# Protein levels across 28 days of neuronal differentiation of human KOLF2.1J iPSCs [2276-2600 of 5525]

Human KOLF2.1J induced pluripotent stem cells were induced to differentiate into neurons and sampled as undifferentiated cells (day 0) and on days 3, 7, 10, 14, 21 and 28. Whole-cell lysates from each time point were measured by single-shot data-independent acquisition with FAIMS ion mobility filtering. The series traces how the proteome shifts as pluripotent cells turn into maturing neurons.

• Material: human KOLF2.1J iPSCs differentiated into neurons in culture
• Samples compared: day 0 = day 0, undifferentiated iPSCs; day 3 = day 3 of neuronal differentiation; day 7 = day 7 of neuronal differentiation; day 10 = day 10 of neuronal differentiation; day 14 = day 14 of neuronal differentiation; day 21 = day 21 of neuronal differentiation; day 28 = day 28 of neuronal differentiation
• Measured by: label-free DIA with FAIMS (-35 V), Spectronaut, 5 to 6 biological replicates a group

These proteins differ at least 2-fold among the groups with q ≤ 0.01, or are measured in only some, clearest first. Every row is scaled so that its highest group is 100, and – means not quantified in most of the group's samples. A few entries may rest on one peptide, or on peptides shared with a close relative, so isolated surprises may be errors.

Symbol,Protein id,Description,day 0,day 3,day 7,day 10,day 14,day 21,day 28
PRKX,P51817,cAMP-dependent protein kinase catalytic subunit PRKX,25,40,84,100,89,68,83
HIPK2,Q9H2X6,Homeodomain-interacting protein kinase 2,3,4,100,11,12,9,6
ZMIZ1,Q9ULJ6,Zinc finger MIZ domain-containing protein 1,57,100,42,36,22,24,–
GET1-SH3BGR,A0A3B3ITX9,Guided entry of tail-anchored proteins factor 1,36,25,60,66,87,100,85
ASCC2,Q9H1I8,Activating signal cointegrator 1 complex subunit 2,83,100,51,45,42,36,29
OGT,O15294,UDP-N-acetylglucosamine--peptide N-acetylglucosaminyltransferase 110 kDa subunit,67,47,96,99,100,100,94
NUFIP2,Q7Z417,FMR1-interacting protein NUFIP2,100,48,36,32,23,25,29
MAU2,Q9Y6X3,MAU2 chromatid cohesion factor homolog,66,100,60,42,37,28,25
RASSF4,Q9H2L5,Ras association domain-containing protein 4,23,40,93,100,93,95,88
SMNDC1,O75940,Survival of motor neuron-related-splicing factor 30,100,93,61,53,38,32,43
NUMA1,A0A087WY61,,77,100,75,53,39,36,31
DDX41,Q9UJV9,Probable ATP-dependent RNA helicase DDX41,83,100,52,23,25,25,12
MFAP1,P55081,Microfibrillar-associated protein 1,88,100,72,32,31,25,23
FANCI,Q9NVI1,Fanconi anemia group I protein,91,100,20,19,13,29,10
CBX4,O00257,E3 SUMO-protein ligase CBX4,21,42,100,92,94,90,99
RPS27L,Q71UM5,Ribosomal protein eS27-like,100,86,75,57,46,43,36
MGST1,P10620,Microsomal glutathione S-transferase 1,100,39,29,24,20,19,19
PDS5A,Q29RF7,Sister chromatid cohesion protein PDS5 homolog A,88,100,62,50,44,42,37
PRMT1,Q99873,Protein arginine N-methyltransferase 1,100,63,65,68,58,51,41
LBR,Q14739,Delta(14)-sterol reductase LBR,67,100,79,53,27,25,17
HTATSF1,O43719,17S U2 SnRNP complex component HTATSF1,69,100,89,62,45,32,31
OLFM3,Q96PB7,Noelin-3,–,–,–,18,23,82,100
SORBS1,Q9BX66,Sorbin and SH3 domain-containing protein 1,32,100,80,90,96,97,76
NCOA7,Q8NI08,Nuclear receptor coactivator 7,16,16,18,45,57,72,100
RPL23A,P62750,Large ribosomal subunit protein uL23,100,70,33,30,25,21,26
SETD7,Q8WTS6,Histone-lysine N-methyltransferase SETD7,–,42,56,100,91,41,–
BCAM,P50895,Basal cell adhesion molecule,73,49,52,29,54,100,76
CCDC6,Q16204,Coiled-coil domain-containing protein 6,100,44,19,31,32,32,43
PCK2,Q16822,"Phosphoenolpyruvate carboxykinase [GTP], mitochondrial",50,100,83,75,64,45,41
RPF2,Q9H7B2,Ribosome production factor 2 homolog,100,88,29,22,25,17,21
DPF2,Q92785,Zinc finger protein ubi-d4,78,100,82,47,34,30,26
REEP4,Q9H6H4,Receptor expression-enhancing protein 4,85,100,81,52,34,22,–
JMJD7,P0C870,Bifunctional peptidase and (3S)-lysyl hydroxylase JMJD7,22,45,40,43,72,100,94
HMOX1,P09601,Heme oxygenase 1,100,36,32,8,9,–,–
PTPRN2,Q92932,Receptor-type tyrosine-protein phosphatase N2,–,–,14,42,56,98,100
MIDEAS,A0A1C7CYX1,Mitotic deacetylase associated SANT domain protein,46,100,34,25,23,20,28
RAB8B,Q92930,Ras-related protein Rab-8B,21,60,97,82,100,86,93
SMPD4,Q9NXE4,Sphingomyelin phosphodiesterase 4,100,95,88,54,50,54,40
NAGA,P17050,Alpha-N-acetylgalactosaminidase,38,57,67,84,100,87,82
FBL,P22087,rRNA 2'-O-methyltransferase fibrillarin,100,92,73,53,43,43,38
TTC4,O95801,Tetratricopeptide repeat protein 4,100,67,27,28,17,24,27
OGDHL,Q9ULD0,"2-oxoglutarate dehydrogenase-like, mitochondrial",38,–,–,–,29,90,100
SDC2,P34741,Syndecan-2,33,61,100,41,28,30,18
IMPDH2,P12268,Inosine-5'-monophosphate dehydrogenase 2,100,54,34,33,29,32,38
HADHB,P55084,"Trifunctional enzyme subunit beta, mitochondrial",42,55,100,76,72,70,60
CSDE1,O75534,Cold shock domain-containing protein E1,100,70,46,52,51,54,52
PITPNM1,O00562,Membrane-associated phosphatidylinositol transfer protein 1,17,–,40,46,71,85,100
TFIP11,Q9UBB9,Tuftelin-interacting protein 11,78,100,72,55,46,44,34
ZNF589,Q86UQ0,Zinc finger protein 589,100,38,12,–,10,7,–
CSNK1G1,A0A0U1RQY7,non-specific serine/threonine protein kinase,–,–,36,–,86,86,100
GULP1,Q9UBP9,PTB domain-containing engulfment adapter protein 1,100,35,12,13,24,21,14
PPP1R10,Q96QC0,Serine/threonine-protein phosphatase 1 regulatory subunit 10,85,100,74,49,35,34,35
POMGNT2,Q8NAT1,"Protein O-linked-mannose beta-1,4-N-acetylglucosaminyltransferase 2",27,63,67,56,61,78,100
ASRGL1,Q7L266,Isoaspartyl peptidase/L-asparaginase,28,38,41,58,75,87,100
NAA16,Q6N069,"N-alpha-acetyltransferase 16, NatA auxiliary subunit",100,82,43,32,24,24,24
ACTR3B,Q9P1U1,Actin-related protein 3B,31,26,27,56,81,100,93
AQR,O60306,RNA helicase aquarius,74,100,66,46,37,36,37
NDUFS6,O75380,"NADH dehydrogenase [ubiquinone] iron-sulfur protein 6, mitochondrial",35,30,82,92,100,95,83
PIP4P2,Q8N4L2,"Type 2 phosphatidylinositol 4,5-bisphosphate 4-phosphatase",27,19,86,75,100,83,75
DLG5,Q8TDM6,Disks large homolog 5,62,28,48,82,97,100,80
COL10A1,Q03692,Collagen alpha-1(X) chain,–,–,33,28,35,68,100
ZNF428,Q96B54,Zinc finger protein 428,24,47,48,81,81,100,71
EP300,Q09472,Histone acetyltransferase p300,92,100,28,21,20,21,24
URGCP,Q8TCY9,Up-regulator of cell proliferation,22,15,43,24,59,62,100
HDHD2,Q9H0R4,Haloacid dehalogenase-like hydrolase domain-containing protein 2,24,30,48,77,97,99,100
TRIM71,Q2Q1W2,E3 ubiquitin-protein ligase TRIM71,95,80,100,83,78,64,41
GLMN,Q92990,Glomulin,100,71,30,30,27,31,32
SMARCD3,Q6STE5,SWI/SNF-related matrix-associated actin-dependent regulator of chromatin subfamily D member 3,–,13,42,56,75,73,100
CWF19L1,Q69YN2,CWF19-like protein 1,82,100,53,38,34,28,21
CELF4,Q9BZC1,CUGBP Elav-like family member 4,–,11,83,100,99,94,78
PRDM14,Q9GZV8,PR domain zinc finger protein 14,100,21,23,12,–,–,–
IPO8,O15397,Importin-8,100,74,18,20,13,17,16
SLC25A44,Q96H78,Solute carrier family 25 member 44,16,33,89,69,100,88,91
ZIC2,O95409,Zinc finger protein ZIC 2,100,40,39,13,–,–,16
GPKOW,Q92917,G-patch domain and KOW motifs-containing protein,98,100,25,21,16,13,19
CHRAC1,Q9NRG0,Chromatin accessibility complex protein 1,100,85,11,–,–,–,–
PLCB4,Q15147,"1-phosphatidylinositol 4,5-bisphosphate phosphodiesterase beta-4",27,43,100,70,61,69,73
TUSC3,Q13454,Dolichyl-diphosphooligosaccharide--protein glycosyltransferase subunit TUSC3,19,65,100,92,64,85,73
ACBD5,Q5T8D3,Acyl-CoA-binding domain-containing protein 5,28,32,46,71,69,85,100
TOP1,P11387,DNA topoisomerase 1,67,100,71,45,36,36,36
IK,Q13123,Protein Red,96,100,68,48,39,31,23
UBN2,Q6ZU65,Ubinuclein-2,100,90,60,41,32,27,20
APPL2,Q8NEU8,DCC-interacting protein 13-beta,33,100,86,79,64,60,46
TFB2M,Q9H5Q4,"Dimethyladenosine transferase 2, mitochondrial",100,61,31,29,27,19,–
PANK4,Q9NVE7,4'-phosphopantetheine phosphatase,30,50,63,62,77,90,100
BBS4,Q96RK4,BBSome complex member BBS4,100,22,–,11,–,28,41
KDM4A,O75164,Lysine-specific demethylase 4A,89,100,82,74,55,43,33
FAM193B,Q96PV7,Protein FAM193B,100,67,54,34,25,23,14
SLC36A4,Q6YBV0,Neutral amino acid uniporter 4,19,41,89,78,100,73,46
SEPTIN11,Q9NVA2,Septin-11,29,56,70,97,100,90,90
TBC1D9B,Q66K14,TBC1 domain family member 9B,37,39,44,67,85,94,100
TRIM62,Q9BVG3,E3 ubiquitin-protein ligase TRIM62,33,100,46,33,25,24,18
BRAF,P15056,Serine/threonine-protein kinase B-raf,27,28,46,69,100,81,90
NOL9,Q5SY16,Polynucleotide 5'-hydroxyl-kinase NOL9,96,100,72,51,46,49,33
YTHDF2,Q9Y5A9,YTH domain-containing family protein 2,100,60,48,44,36,33,32
NDUFV2,P19404,"NADH dehydrogenase [ubiquinone] flavoprotein 2, mitochondrial",29,35,75,91,100,87,84
ZNF384,Q8TF68,Zinc finger protein 384,88,100,89,57,55,47,35
LTV1,Q96GA3,Protein LTV1 homolog,100,57,22,18,–,–,–
TBC1D10A,Q9BXI6,TBC1 domain family member 10A,31,15,25,35,42,41,100
SUZ12,Q15022,Polycomb protein SUZ12,55,78,100,29,31,26,26
OGFOD1,Q8N543,Prolyl 3-hydroxylase OGFOD1,100,62,25,26,32,29,27
ADISSP,Q9GZN8,Adipose-secreted signaling protein,68,52,45,69,87,86,100
ZNF622,Q969S3,Cytoplasmic 60S subunit biogenesis factor ZNF622,100,51,28,21,30,15,14
PDP1,Q9P0J1,"[Pyruvate dehydrogenase [acetyl-transferring]]-phosphatase 1, mitochondrial",25,37,76,100,100,96,59
NBR1,Q14596,Next to BRCA1 gene 1 protein,16,15,–,26,57,72,100
CYB5D2,Q8WUJ1,Neuferricin,25,68,100,92,93,94,100
ARPC2,O15144,Actin-related protein 2/3 complex subunit 2,41,36,67,75,68,95,100
ELAVL3,Q14576,ELAV-like protein 3,–,39,100,74,73,63,60
THOC6,Q86W42,THO complex subunit 6,64,100,44,35,31,29,16
ABHD10,Q9NUJ1,"Palmitoyl-protein thioesterase ABHD10, mitochondrial",27,51,73,87,94,86,100
BARGIN,Q6ZT62,Bargin,23,32,26,39,49,56,100
CNOT4,O95628,CCR4-NOT transcription complex subunit 4,100,70,41,36,31,40,56
CBX1,P83916,Chromobox protein homolog 1,71,100,37,29,23,16,34
PCDHGA11/PCDHGA10,Q9Y5H2,Protocadherin gamma-A11,21,36,57,76,70,85,100
EIF3L,Q9Y262,Eukaryotic translation initiation factor 3 subunit L,100,86,63,56,46,42,42
MTRF1L,Q9UGC7,"Peptide chain release factor 1-like, mitochondrial",20,54,85,89,100,100,71
SNTB2,Q13425,Beta-2-syntrophin,73,100,46,37,40,30,29
PRXL2B,A0A0A0MRV4,Prostamide/prostaglandin F synthase,17,13,45,72,100,99,81
FASTKD3,Q14CZ7,"FAST kinase domain-containing protein 3, mitochondrial",100,93,34,37,28,30,16
TLE1,Q04724,Transducin-like enhancer protein 1,74,45,100,78,34,18,15
NSD3,Q9BZ95,Histone-lysine N-methyltransferase NSD3,31,96,100,68,64,67,68
RPS6KA1,Q15418,Ribosomal protein S6 kinase alpha-1,100,52,36,39,43,47,45
YWHAZ,P63104,14-3-3 protein zeta/delta,36,40,55,83,100,85,89
TTN,Q8WZ42,Titin,10,16,63,72,63,68,100
GTF3C5,Q9Y5Q8,General transcription factor 3C polypeptide 5,94,100,87,62,52,48,39
CEMIP2,Q9UHN6,Cell surface hyaluronidase CEMIP2,52,43,100,80,70,62,55
KNL1,Q8NG31,Outer kinetochore KNL1 complex subunit KNL1,57,43,6,–,34,–,100
PBX2,P40425,Pre-B-cell leukemia transcription factor 2,64,100,41,26,17,7,14
PHF8,Q9UPP1,Histone lysine demethylase PHF8,78,100,80,41,24,25,31
TOP3A,Q13472,DNA topoisomerase 3-alpha,54,53,11,10,7,8,100
NUP160,Q12769,Nuclear pore complex protein Nup160,85,100,86,59,58,51,39
RAI14,Q9P0K7,Ankycorbin,32,32,76,100,94,84,66
TAF4,O00268,Transcription initiation factor TFIID subunit 4,100,97,58,42,44,35,28
METTL18,O95568,Histidine protein methyltransferase 1 homolog,100,69,34,37,29,26,24
ARVCF,O00192,Splicing regulator ARVCF,34,36,99,84,82,97,100
RLIM,Q9NVW2,E3 ubiquitin-protein ligase RLIM,20,24,27,48,100,83,97
ABHD4,Q8TB40,(Lyso)-N-acylphosphatidylethanolamine lipase,100,27,–,17,14,16,–
INPP5B,P32019,"Type II inositol 1,4,5-trisphosphate 5-phosphatase",100,84,34,14,–,–,–
AP1M1,Q9BXS5,AP-1 complex subunit mu-1,36,62,70,78,80,89,100
THAP4,Q8WY91,Peroxynitrite isomerase THAP4,100,43,15,19,17,15,23
LCMT1,Q9UIC8,Leucine carboxyl methyltransferase 1,44,38,39,59,76,83,100
GFRA2,O00451,GDNF family receptor alpha-2,–,27,73,80,100,84,70
ANKIB1,Q9P2G1,Ankyrin repeat and IBR domain-containing protein 1,33,19,34,57,75,100,86
POLA1,P09884,DNA polymerase alpha catalytic subunit,93,100,14,7,34,14,6
DHX40,Q8IX18,Probable ATP-dependent RNA helicase DHX40,67,100,64,38,30,30,26
MEGF8,Q7Z7M0,Multiple epidermal growth factor-like domains protein 8,29,66,82,87,82,100,86
GART,P22102,Trifunctional purine biosynthetic protein adenosine-3,100,69,43,41,41,44,48
CEND1,Q8N111,Cell cycle exit and neuronal differentiation protein 1,7,20,100,41,54,77,89
KIRREL1,Q96J84,Kin of IRRE-like protein 1,100,76,31,40,53,67,72
HEATR3,Q7Z4Q2,HEAT repeat-containing protein 3,96,100,71,67,57,46,43
ELFN1,P0C7U0,Protein ELFN1,22,67,85,100,89,56,59
MET,P08581,Hepatocyte growth factor receptor,20,–,–,–,29,85,100
AHCYL2,Q96HN2,Adenosylhomocysteinase 3,48,36,64,67,83,90,100
OPTN,Q96CV9,Optineurin,17,11,34,56,69,100,93
AUH,Q13825,"Methylglutaconyl-CoA hydratase, mitochondrial",45,47,70,78,84,84,100
ABHD16A,O95870,Phosphatidylserine lipase ABHD16A,30,56,97,81,84,100,95
GTF3C2,Q8WUA4,General transcription factor 3C polypeptide 2,77,100,70,51,44,38,37
CASP2,P42575,Caspase-2,76,100,–,18,–,–,–
FRK,P42685,Tyrosine-protein kinase FRK,35,40,78,79,91,96,100
SLIT2,O94813,Slit homolog 2 protein,17,13,21,22,48,100,98
SMC1A,Q14683,Structural maintenance of chromosomes protein 1A,81,100,74,52,28,36,32
PRICKLE2,Q7Z3G6,Prickle-like protein 2,–,8,–,25,52,88,100
SPATS2L,Q9NUQ6,SPATS2-like protein,100,35,41,34,29,32,38
COL6A1,P12109,Collagen alpha-1(VI) chain,61,100,66,50,36,43,48
PTPA,Q15257,Serine/threonine-protein phosphatase 2A activator,51,41,45,77,95,89,100
GATD1,Q8NB37,Glutamine amidotransferase-like class 1 domain-containing protein 1,31,38,40,70,100,100,95
SLC3A2,P08195,Amino acid transporter heavy chain SLC3A2,72,34,54,65,88,82,100
TOLLIP,Q9H0E2,Toll-interacting protein,29,34,53,60,72,70,100
LRCH4,O75427,Leucine-rich repeat and calponin homology domain-containing protein 4,47,64,100,59,45,44,35
NF2,P35240,Merlin,26,44,40,60,83,74,100
ATP6V0C,H3BNI4,V-type proton ATPase proteolipid subunit,15,–,52,42,67,70,100
ESPL1,Q14674,Separin,100,22,–,–,–,–,–
SUCLG2,Q96I99,"Succinate--CoA ligase [GDP-forming] subunit beta, mitochondrial",42,100,75,74,57,37,26
GMPR2,Q9P2T1,GMP reductase 2,62,50,42,68,94,99,100
RAB9B,Q9NP90,Ras-related protein Rab-9B,6,29,53,32,81,85,100
PPP6R3,Q5H9R7,Serine/threonine-protein phosphatase 6 regulatory subunit 3,100,72,51,51,45,45,41
SLC30A1,Q9Y6M5,Proton-coupled zinc antiporter SLC30A1,17,12,61,62,100,66,85
TMEM9B,Q9NQ34,Transmembrane protein 9B,8,13,38,15,10,64,100
DNPEP,Q9ULA0,Aspartyl aminopeptidase,100,69,47,44,40,41,53
ITGB5,P18084,Integrin beta-5,100,13,–,5,–,–,–
NATD1,Q8N6N6,Protein NATD1,25,100,96,81,68,59,45
NXN,Q6DKJ4,Nucleoredoxin,63,100,60,41,35,36,39
ZMAT4,Q9H898,Zinc finger matrin-type protein 4,37,100,91,47,31,39,37
CYB5R4,Q7L1T6,Cytochrome b5 reductase 4,29,100,85,89,95,84,56
SF3B1,O75533,Splicing factor 3B subunit 1,96,100,88,65,51,47,42
FRYL,O94915,Protein furry homolog-like,47,100,59,40,33,30,26
RNF40,O75150,E3 ubiquitin-protein ligase BRE1B,80,100,67,52,41,42,43
PPIL2,Q13356,RING-type E3 ubiquitin-protein ligase PPIL2,100,92,60,58,46,40,37
DHX34,Q14147,Probable ATP-dependent RNA helicase DHX34,100,72,19,31,22,20,–
PRKAA1,Q13131,5'-AMP-activated protein kinase catalytic subunit alpha-1,36,40,59,81,90,100,96
EZH2,Q15910,Histone-lysine N-methyltransferase EZH2,44,100,89,42,31,24,12
TMTC2,Q8N394,Protein O-mannosyl-transferase TMTC2,22,36,87,75,93,100,73
EIF2S3,P41091,Eukaryotic translation initiation factor 2 subunit 3,100,71,63,53,46,48,55
WDSUB1,Q8N9V3,"WD repeat, SAM and U-box domain-containing protein 1",44,48,30,47,57,85,100
RASAL2,Q9UJF2,Ras GTPase-activating protein nGAP,67,35,26,44,63,87,100
TAOK3,Q9H2K8,Serine/threonine-protein kinase TAO3,25,31,69,83,83,93,100
EPHB4,P54760,Ephrin type-B receptor 4,100,37,2,–,–,–,–
TP53I3,Q53FA7,Quinone oxidoreductase PIG3,47,37,57,100,97,66,51
MACF1,H3BPE1,Microtubule actin crosslinking factor 1,31,72,100,56,40,34,42
FOXN3,O00409,Forkhead box protein N3,100,59,34,16,–,–,–
SLX9,Q9NSI2,Ribosome biogenesis protein SLX9 homolog,100,37,24,19,20,19,28
WDR77,Q9BQA1,Methylosome protein WDR77,100,63,47,59,63,64,67
ADO,Q96SZ5,2-aminoethanethiol dioxygenase,42,33,44,73,75,79,100
AKR1A1,P14550,Aldo-keto reductase family 1 member A1,42,49,53,86,99,100,99
ZCCHC10,Q8TBK6,Zinc finger CCHC domain-containing protein 10,99,100,52,48,48,47,27
ZNF574,Q6ZN55,Zinc finger protein 574,90,100,85,58,40,41,33
CHD4,Q14839,Chromodomain-helicase-DNA-binding protein 4,81,100,66,44,32,36,31
TOR1AIP1,Q5JTV8,Torsin-1A-interacting protein 1,71,81,100,67,59,46,42
MYO10,A0A0A0MQX1,Unconventional myosin-X,25,31,21,47,100,46,82
TFRC,P02786,Transferrin receptor protein 1,100,49,53,56,51,42,43
CTU2,Q2VPK5,Cytoplasmic tRNA 2-thiolation protein 2,100,60,29,29,34,35,44
NCK2,O43639,Cytoplasmic protein NCK2,50,45,51,66,79,88,100
OGA,O60502,Protein O-GlcNAcase,84,81,35,51,68,81,100
SAV1,Q9H4B6,Protein salvador homolog 1,100,61,35,22,13,–,–
INTS6,Q9UL03,Integrator complex subunit 6,84,100,66,37,31,32,33
EIF3F,O00303,Eukaryotic translation initiation factor 3 subunit F,100,75,47,46,43,34,28
ZFYVE19,Q96K21,Abscission/NoCut checkpoint regulator,39,29,38,75,95,84,100
ESRRG,P62508,Estrogen-related receptor gamma,12,–,–,37,58,79,100
ACSF3,Q4G176,"Malonate--CoA ligase ACSF3, mitochondrial",33,69,100,99,87,74,74
NDUFS5,O43920,NADH dehydrogenase [ubiquinone] iron-sulfur protein 5,33,31,100,88,90,86,76
SRRT,Q9BXP5,Serrate RNA effector molecule homolog,100,97,53,52,42,43,39
SELL,P14151,L-selectin,42,53,67,78,87,90,100
TSEN2,Q8NCE0,tRNA-splicing endonuclease subunit Sen2,100,45,24,30,28,24,–
SCAF8,Q9UPN6,SR-related and CTD-associated factor 8,81,100,57,55,41,35,34
GALNT1,Q10472,Polypeptide N-acetylgalactosaminyltransferase 1,100,85,60,40,43,41,35
LIN7C,Q9NUP9,Protein lin-7 homolog C,30,16,38,75,91,100,63
VASP,P50552,Vasodilator-stimulated phosphoprotein,100,43,26,28,35,29,31
REEP3,Q6NUK4,Receptor expression-enhancing protein 3,25,74,100,52,40,22,–
AK4,P27144,"Adenylate kinase 4, mitochondrial",100,53,28,24,23,21,31
CDAN1,Q8IWY9,Codanin-1,62,100,39,35,24,23,17
H1-4,P10412,Histone H1.4,23,65,100,63,59,48,54
ORC6,Q9Y5N6,Origin recognition complex subunit 6,100,95,16,–,–,14,–
KAT14,Q9H8E8,Cysteine-rich protein 2-binding protein,91,100,49,44,32,31,–
ELOVL4,Q9GZR5,Very long chain fatty acid elongase 4,20,20,62,81,73,100,90
FAM177A1,Q8N128,Protein FAM177A1,31,29,70,78,89,92,100
ZC3H14,Q6PJT7,Zinc finger CCCH domain-containing protein 14,100,83,63,48,40,35,35
SULT4A1,Q9BR01,Sulfotransferase 4A1,–,–,17,46,67,100,86
CEP350,Q5VT06,Centrosome-associated protein 350,96,100,53,53,32,14,–
FAM111B,Q6SJ93,Serine protease FAM111B,100,57,–,13,–,19,–
RFTN1,Q14699,Raftlin,18,100,95,25,13,–,–
SNX8,Q9Y5X2,Sorting nexin-8,100,89,28,32,21,25,–
ERCC2,P18074,General transcription and DNA repair factor IIH helicase subunit XPD,100,72,54,46,43,47,34
DUSP16,Q9BY84,Dual specificity protein phosphatase 16,100,15,–,–,–,–,–
ZIC5,Q96T25,Zinc finger protein ZIC 5,100,6,–,–,–,–,–
CCDC82,Q8N4S0,Coiled-coil domain-containing protein 82,12,61,100,91,50,22,–
KANSL3,Q9P2N6,KAT8 regulatory NSL complex subunit 3,78,100,78,51,42,37,30
SLC25A25,Q6KCM7,Mitochondrial adenyl nucleotide antiporter SLC25A25,31,81,100,68,64,83,95
PPP4R2,Q9NY27,Serine/threonine-protein phosphatase 4 regulatory subunit 2,100,98,63,63,52,43,35
ZFY/ZFX,P08048,Zinc finger Y-chromosomal protein,48,100,87,37,33,16,–
RECQL,P46063,ATP-dependent DNA helicase Q1,57,100,62,33,27,26,22
METTL3,Q86U44,N(6)-adenosine-methyltransferase catalytic subunit METTL3,100,84,68,73,57,45,39
TBCEL,Q5QJ74,Tubulin-specific chaperone cofactor E-like protein,32,48,63,96,100,90,84
RPS4X,P62701,"Small ribosomal subunit protein eS4, X isoform",100,73,43,31,30,32,31
AIP,O00170,AH receptor-interacting protein,28,56,56,95,100,86,62
SLC22A23,A1A5C7,Solute carrier family 22 member 23,–,–,32,21,43,65,100
RDH13,Q8NBN7,Retinol dehydrogenase 13,30,21,77,93,100,65,84
SCRN2,Q96FV2,Secernin-2,20,23,7,71,17,100,93
SH3KBP1,Q96B97,SH3 domain-containing kinase-binding protein 1,20,19,–,–,35,73,100
GOLPH3,Q9H4A6,Golgi phosphoprotein 3,100,76,39,50,39,34,34
ING1,Q9UK53,Inhibitor of growth protein 1,98,100,74,55,42,35,28
NOL4L,A0A087X0N3,Nucleolar protein 4 like,30,38,88,100,98,95,77
DHX15,O43143,ATP-dependent RNA helicase DHX15,98,100,89,67,51,51,46
PTPRT,O14522,Receptor-type tyrosine-protein phosphatase T,–,–,–,15,12,43,100
ATP5MK,Q96IX5,"ATP synthase F(0) complex subunit k, mitochondrial",30,20,74,44,46,48,100
RPSA,P08865,Small ribosomal subunit protein uS2,100,62,30,39,37,35,32
GRB2,P62993,Growth factor receptor-bound protein 2,38,38,63,93,93,100,97
IGSF1,Q8N6C5,Immunoglobulin superfamily member 1,100,9,–,–,–,–,–
CAPZA2,P47755,F-actin-capping protein subunit alpha-2,39,61,100,100,99,96,95
ALG9,Q9H6U8,"Alpha-1,2-mannosyltransferase ALG9",32,66,97,91,100,96,92
CDK11B,P21127,Cyclin-dependent kinase 11B,96,100,93,65,52,52,45
ZNF48,Q96MX3,Zinc finger protein 48,88,62,100,46,39,37,25
MAEA,Q7L5Y9,E3 ubiquitin-protein transferase MAEA,88,100,42,34,31,25,28
LARP6,Q9BRS8,La-related protein 6,55,36,28,46,71,80,100
ZNF268,A0A075B6T9,Zinc finger protein 268,100,58,55,28,18,–,–
RNPEP,Q9H4A4,Aminopeptidase B,70,100,57,53,45,35,40
ARPC4,P59998,Actin-related protein 2/3 complex subunit 4,37,36,48,82,100,94,87
CARS1,B4DKY1,"Cysteine--tRNA ligase, cytoplasmic",53,29,51,67,77,65,100
PRMT5,O14744,Protein arginine N-methyltransferase 5,100,61,41,46,51,56,64
PHYHD1,Q5SRE7,Phytanoyl-CoA dioxygenase domain-containing protein 1,35,100,35,14,–,–,–
XPO5,Q9HAV4,Exportin-5,100,74,45,45,43,43,43
PCCA,P05165,"Propionyl-CoA carboxylase alpha chain, mitochondrial",42,57,84,100,90,75,83
NUP43,Q8NFH3,Nucleoporin Nup43,72,100,67,42,38,34,33
HMBS,P08397,Porphobilinogen deaminase,100,74,40,38,31,42,34
GFUS,Q13630,GDP-L-fucose synthase,65,54,43,61,79,87,100
UNC13A,Q9UPW8,Protein unc-13 homolog A,15,25,22,39,59,91,100
PCDH8,O95206,Protocadherin-8,21,68,34,59,73,100,100
PGM3,O95394,Phosphoacetylglucosamine mutase,75,100,69,67,50,42,43
SMS,P52788,Spermine synthase,84,43,35,53,64,78,100
SLC39A10,Q9ULF5,Zinc transporter ZIP10,39,47,86,75,73,73,100
NPEPPS,P55786,Puromycin-sensitive aminopeptidase,47,55,63,86,99,100,96
KAT8,Q9H7Z6,Histone acetyltransferase KAT8,92,100,44,42,39,36,25
H7C0C1,H7C0C1,"ATP synthase peripheral stalk subunit OSCP, mitochondrial",37,42,78,81,94,100,99
GLOD4,Q9HC38,Glyoxalase domain-containing protein 4,39,44,45,75,100,85,92
IPO13,O94829,Importin-13,35,57,80,90,92,89,100
NUDCD1,Q96RS6,NudC domain-containing protein 1,100,96,65,56,43,40,47
ASNS,P08243,Asparagine synthetase [glutamine-hydrolyzing],100,39,35,54,50,28,52
BCR,P11274,Breakpoint cluster region protein,35,84,100,91,80,77,77
NUDT9,Q9BW91,"ADP-ribose pyrophosphatase, mitochondrial",100,50,22,36,41,49,72
CEP128,Q6ZU80,Centrosomal protein of 128 kDa,28,71,100,55,–,–,–
RNASEH2B,Q5TBB1,Ribonuclease H2 subunit B,55,100,46,21,25,16,17
PEAK1,Q9H792,Inactive tyrosine-protein kinase PEAK1,92,34,79,100,94,89,43
EXOC6,Q8TAG9,Exocyst complex component 6,62,63,39,69,95,100,98
ZNF316,A6NFI3,Zinc finger protein 316,29,45,100,87,75,91,69
CNNM3,Q8NE01,Metal transporter CNNM3,100,96,53,43,37,43,36
DSTN,P60981,Destrin,34,24,29,45,56,63,100
GEMIN5,Q8TEQ6,Gem-associated protein 5,100,81,61,69,55,49,45
CHMP2A,O43633,Charged multivesicular body protein 2a,58,100,25,46,29,11,19
HACD3,Q9P035,Very-long-chain (3R)-3-hydroxyacyl-CoA dehydratase 3,28,42,95,69,72,77,100
TSC1,Q92574,Hamartin,42,33,51,88,100,94,87
IVNS1ABP,Q9Y6Y0,Influenza virus NS1A-binding protein,100,56,40,39,34,36,40
SUCLG1,P53597,"Succinate--CoA ligase [ADP/GDP-forming] subunit alpha, mitochondrial",32,55,69,74,77,83,100
TMEM11,P17152,"Transmembrane protein 11, mitochondrial",31,34,70,78,95,100,93
CD99L2,Q8TCZ2,CD99 antigen-like protein 2,–,41,54,72,81,100,90
MITD1,Q8WV92,MIT domain-containing protein 1,75,100,16,–,–,–,–
AFG2A,Q8NB90,ATPase family gene 2 protein homolog A,94,100,52,42,35,37,39
SCUBE3,Q8IX30,"Signal peptide, CUB and EGF-like domain-containing protein 3",–,–,20,44,59,74,100
KIF5B,P33176,Kinesin-1 heavy chain,46,75,91,100,85,69,72
SNRPA1,P09661,U2 small nuclear ribonucleoprotein A',100,82,64,57,49,41,37
IRGQ,Q8WZA9,Immunity-related GTPase family Q protein,27,39,75,100,90,100,88
DDRGK1,Q96HY6,DDRGK domain-containing protein 1,75,100,83,56,46,39,45
PRPF39,Q86UA1,Pre-mRNA-processing factor 39,80,100,62,62,54,47,36
CD46,P15529,Membrane cofactor protein,100,41,51,43,35,42,36
VWA8,A3KMH1,von Willebrand factor A domain-containing protein 8,82,100,73,62,49,45,34
GIGYF1,O75420,GRB10-interacting GYF protein 1,100,45,34,33,32,23,18
GPN1,Q9HCN4,GPN-loop GTPase 1,100,58,38,36,37,32,31